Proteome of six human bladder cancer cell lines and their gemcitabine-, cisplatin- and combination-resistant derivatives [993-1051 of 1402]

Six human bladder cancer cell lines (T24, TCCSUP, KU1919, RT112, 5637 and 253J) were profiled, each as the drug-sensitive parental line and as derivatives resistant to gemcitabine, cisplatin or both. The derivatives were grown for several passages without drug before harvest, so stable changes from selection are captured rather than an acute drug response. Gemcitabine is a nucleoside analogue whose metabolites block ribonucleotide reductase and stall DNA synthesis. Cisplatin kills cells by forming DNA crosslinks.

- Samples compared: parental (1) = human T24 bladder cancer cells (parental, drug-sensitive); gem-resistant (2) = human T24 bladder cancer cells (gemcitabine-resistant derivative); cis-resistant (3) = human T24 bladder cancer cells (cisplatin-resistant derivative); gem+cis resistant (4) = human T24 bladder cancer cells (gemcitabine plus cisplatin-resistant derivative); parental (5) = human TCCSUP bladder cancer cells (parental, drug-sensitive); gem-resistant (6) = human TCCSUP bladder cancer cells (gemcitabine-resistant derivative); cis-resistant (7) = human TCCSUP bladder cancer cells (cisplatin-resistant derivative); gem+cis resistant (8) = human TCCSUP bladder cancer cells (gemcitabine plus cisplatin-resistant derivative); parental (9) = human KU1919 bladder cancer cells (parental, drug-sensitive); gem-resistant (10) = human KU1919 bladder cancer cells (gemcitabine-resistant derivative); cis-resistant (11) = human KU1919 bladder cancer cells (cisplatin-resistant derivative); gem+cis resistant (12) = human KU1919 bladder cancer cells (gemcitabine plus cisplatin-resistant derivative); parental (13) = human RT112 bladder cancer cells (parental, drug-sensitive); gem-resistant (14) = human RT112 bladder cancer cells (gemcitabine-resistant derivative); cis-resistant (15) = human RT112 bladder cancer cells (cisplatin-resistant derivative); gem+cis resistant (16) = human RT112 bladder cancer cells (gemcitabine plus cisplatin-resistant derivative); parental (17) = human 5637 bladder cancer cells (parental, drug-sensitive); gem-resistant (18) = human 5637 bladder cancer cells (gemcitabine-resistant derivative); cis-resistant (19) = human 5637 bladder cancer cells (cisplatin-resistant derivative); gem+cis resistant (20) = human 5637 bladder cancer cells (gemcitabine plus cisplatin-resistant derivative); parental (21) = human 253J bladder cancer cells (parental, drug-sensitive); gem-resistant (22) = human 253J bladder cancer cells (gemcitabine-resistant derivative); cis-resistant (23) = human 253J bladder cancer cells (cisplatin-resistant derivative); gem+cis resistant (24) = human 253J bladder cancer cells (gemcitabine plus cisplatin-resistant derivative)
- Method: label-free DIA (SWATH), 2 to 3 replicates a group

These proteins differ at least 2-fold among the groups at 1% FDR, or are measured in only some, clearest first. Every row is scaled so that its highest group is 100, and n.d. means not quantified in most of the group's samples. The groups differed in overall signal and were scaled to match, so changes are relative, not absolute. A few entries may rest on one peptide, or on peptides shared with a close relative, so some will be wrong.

gene name	parental (1)	gem-resistant (2)	cis-resistant (3)	gem+cis resistant (4)	parental (5)	gem-resistant (6)	cis-resistant (7)	gem+cis resistant (8)	parental (9)	gem-resistant (10)	cis-resistant (11)	gem+cis resistant (12)	parental (13)	gem-resistant (14)	cis-resistant (15)	gem+cis resistant (16)	parental (17)	gem-resistant (18)	cis-resistant (19)	gem+cis resistant (20)	parental (21)	gem-resistant (22)	cis-resistant (23)	gem+cis resistant (24)
ANXA10	n.d.	n.d.	n.d.	n.d.	100	n.d.	n.d.	n.d.	27	15	10	18	31	65	n.d.	n.d.	n.d.	10	12	n.d.	n.d.	n.d.	n.d.	n.d.
VCP	73	45	49	56	51	45	63	32	46	66	64	68	76	100	60	68	60	43	72	65	63	66	60	86
CFL1	72	46	63	43	49	61	63	60	100	88	86	99	77	95	85	89	89	70	81	70	38	60	50	50
PGM5	27	31	30	30	40	37	52	58	16	19	14	20	51	66	56	n.d.	n.d.	n.d.	n.d.	n.d.	56	73	100	67
KPNA3	100	70	65	77	53	29	17	31	77	75	60	38	35	32	18	n.d.	96	38	70	n.d.	n.d.	n.d.	n.d.	n.d.
EPB41L2	42	57	30	32	39	100	n.d.	n.d.	16	20	27	37	19	23	20	29	24	18	36	39	77	58	54	74
NCKAP1	14	25	16	24	44	55	42	41	25	22	18	30	42	34	28	30	28	66	71	100	43	47	40	45
HSPA4	50	39	48	40	62	66	55	52	100	63	65	84	49	52	38	44	36	62	36	28	59	37	56	40
ANP32B	49	21	29	23	31	27	24	22	23	26	22	28	29	26	28	30	27	40	44	100	35	34	46	38
HGS	83	55	95	59	75	92	96	100	55	66	41	59	34	42	46	48	60	30	32	45	38	43	45	43
KLC1	100	88	91	87	32	82	75	80	42	56	35	56	46	29	38	n.d.	76	37	58	54	30	25	28	27
COL15A1	n.d.	n.d.	n.d.	n.d.	n.d.	n.d.	n.d.	n.d.	100	86	n.d.	79	15	n.d.	12	n.d.	n.d.	n.d.	n.d.	n.d.	n.d.	n.d.	n.d.	n.d.
NHP2	65	92	100	89	58	38	31	50	44	37	32	35	77	55	75	55	77	66	91	68	63	54	77	68
RPL14	48	52	59	58	42	47	55	70	46	29	24	21	36	41	44	28	20	21	25	17	100	52	42	61
CHMP4A	70	43	28	38	60	100	88	89	36	66	58	61	37	61	42	46	54	49	65	47	30	51	46	34
ERO1A	36	60	57	55	62	66	41	35	20	28	36	38	42	24	27	27	33	48	100	71	50	61	55	49
CPD	n.d.	n.d.	n.d.	100	n.d.	n.d.	n.d.	n.d.	n.d.	n.d.	n.d.	n.d.	22	n.d.	42	n.d.	n.d.	n.d.	n.d.	n.d.	43	61	47	13
AKR1C2	n.d.	n.d.	n.d.	n.d.	n.d.	66	n.d.	n.d.	n.d.	n.d.	n.d.	n.d.	53	27	28	n.d.	100	n.d.	11	23	n.d.	n.d.	n.d.	n.d.
CTNNA1	26	31	40	44	31	43	32	45	84	81	78	92	71	75	100	96	56	63	43	56	48	57	43	60
DSC2	n.d.	n.d.	n.d.	15	n.d.	n.d.	n.d.	n.d.	n.d.	n.d.	n.d.	n.d.	70	100	73	n.d.	n.d.	n.d.	n.d.	n.d.	n.d.	n.d.	n.d.	n.d.
CSTF1	71	41	53	56	30	23	23	42	87	44	65	43	56	50	n.d.	n.d.	56	100	50	62	38	36	29	30
PTRHD1	15	n.d.	18	25	78	35	50	100	65	60	71	90	28	45	34	34	80	n.d.	24	34	26	26	35	33
SLTM	n.d.	15	19	21	100	31	n.d.	37	79	82	70	73	46	67	58	36	n.d.	22	23	35	24	n.d.	27	n.d.
DDX42	70	56	56	66	62	54	38	55	91	100	100	83	46	47	51	53	50	56	30	40	61	66	67	75
VPS16	65	49	47	56	55	37	47	28	34	55	50	37	37	43	37	30	83	100	54	68	27	20	22	34
XPO1	50	66	51	78	100	86	42	65	53	57	70	63	52	45	37	44	62	61	62	63	34	24	35	31
TUBB6	72	76	91	58	68	18	53	35	52	58	100	51	n.d.	n.d.	27	38	34	35	21	28	89	99	69	90
CPNE1	73	68	62	82	60	52	66	53	79	39	46	38	100	73	72	53	24	64	41	41	40	36	38	37
PGAM5	44	45	31	26	90	90	100	49	90	73	88	n.d.	24	19	31	43	61	61	50	49	39	34	38	35
PKN2	75	100	55	34	59	37	33	29	47	67	89	79	54	48	68	51	30	53	54	61	67	51	55	55
UBE2M	37	52	30	56	79	75	79	100	51	49	62	66	53	65	48	61	68	48	82	76	53	57	56	57
AP3S1	60	84	69	100	37	98	60	49	34	48	74	72	38	43	37	26	16	28	33	22	58	58	65	22
LLGL1	54	46	n.d.	71	18	36	32	24	25	34	63	46	57	41	49	55	46	94	n.d.	n.d.	88	n.d.	100	65
SRPK1	31	16	21	18	29	20	26	49	35	n.d.	43	56	43	30	44	18	40	n.d.	n.d.	47	n.d.	52	100	n.d.
SNW1	53	64	77	76	33	58	64	65	44	42	45	34	34	47	66	54	100	35	60	74	25	24	28	29
RIN1	n.d.	n.d.	44	n.d.	n.d.	n.d.	n.d.	n.d.	79	100	52	n.d.	n.d.	n.d.	n.d.	n.d.	n.d.	n.d.	n.d.	n.d.	14	25	n.d.	30
AK4	16	64	29	36	40	17	20	n.d.	n.d.	n.d.	n.d.	n.d.	14	16	n.d.	46	n.d.	28	37	100	62	62	76	36
CD55	n.d.	n.d.	n.d.	n.d.	39	29	13	20	n.d.	n.d.	n.d.	20	n.d.	100	n.d.	n.d.	n.d.	77	n.d.	n.d.	n.d.	n.d.	n.d.	n.d.
EFHD2	42	100	54	49	23	27	37	33	46	64	76	62	49	61	25	29	22	22	22	29	45	36	44	49
DHX36	18	59	36	36	100	30	35	71	27	13	33	19	23	n.d.	28	n.d.	21	11	32	24	27	n.d.	n.d.	n.d.
GUK1	14	14	19	13	22	46	28	27	13	64	64	48	17	17	14	18	60	100	51	66	33	30	30	42
STK24	50	61	47	52	95	92	46	68	64	72	71	62	91	67	98	87	100	38	76	40	36	31	46	32
ADD1	n.d.	n.d.	n.d.	n.d.	84	72	100	74	31	28	33	38	47	50	33	23	55	33	44	51	n.d.	n.d.	n.d.	n.d.
STRAP	60	58	65	57	32	36	33	47	100	77	63	68	39	47	43	31	22	19	21	17	19	23	25	22
OAS1	n.d.	n.d.	n.d.	n.d.	n.d.	n.d.	n.d.	n.d.	74	n.d.	71	100	24	n.d.	n.d.	n.d.	n.d.	n.d.	n.d.	18	n.d.	n.d.	n.d.	n.d.
NACC1	36	20	62	32	76	67	75	57	78	100	84	71	42	40	32	35	36	29	22	11	n.d.	56	52	82
MPST	30	38	44	41	15	n.d.	22	26	49	54	35	55	33	21	28	22	100	75	42	57	41	78	32	46
UHRF1	100	73	57	98	88	28	72	68	66	52	63	58	49	40	60	52	56	88	49	36	56	62	59	87
CXorf38	n.d.	23	69	n.d.	30	n.d.	21	33	n.d.	n.d.	27	n.d.	44	61	30	45	n.d.	76	61	100	57	51	49	61
PDCD6IP	69	60	61	50	74	82	80	79	58	83	58	71	77	100	97	76	51	27	43	38	45	57	59	74
SNX12	37	n.d.	50	38	13	24	39	46	74	87	81	100	n.d.	31	29	31	34	25	41	40	40	43	47	44
SCYL1	48	59	100	68	48	42	46	43	n.d.	n.d.	n.d.	n.d.	55	30	44	48	46	45	45	n.d.	n.d.	45	35	45
PPID	29	43	65	50	77	48	50	62	29	24	37	34	37	30	64	100	66	75	72	69	59	38	41	38
ARPC5L	39	60	54	52	40	44	30	34	48	54	56	54	34	31	35	37	42	49	100	89	34	32	37	38
SMARCE1	40	34	37	22	38	43	18	26	29	42	22	39	50	43	52	57	100	94	63	35	n.d.	27	25	28
DIAPH2	19	18	19	22	100	n.d.	48	n.d.	n.d.	n.d.	n.d.	n.d.	31	27	28	n.d.	n.d.	n.d.	19	n.d.	34	21	n.d.	15
HERC4	29	46	17	19	34	18	38	n.d.	n.d.	n.d.	n.d.	n.d.	n.d.	n.d.	n.d.	n.d.	n.d.	n.d.	n.d.	n.d.	n.d.	n.d.	n.d.	100
GNB4	n.d.	30	34	n.d.	100	72	85	64	30	n.d.	21	n.d.	n.d.	n.d.	n.d.	n.d.	17	15	n.d.	n.d.	n.d.	n.d.	n.d.	n.d.
EML4	32	25	28	30	33	40	34	34	33	49	65	43	52	45	49	44	29	29	31	36	100	93	87	91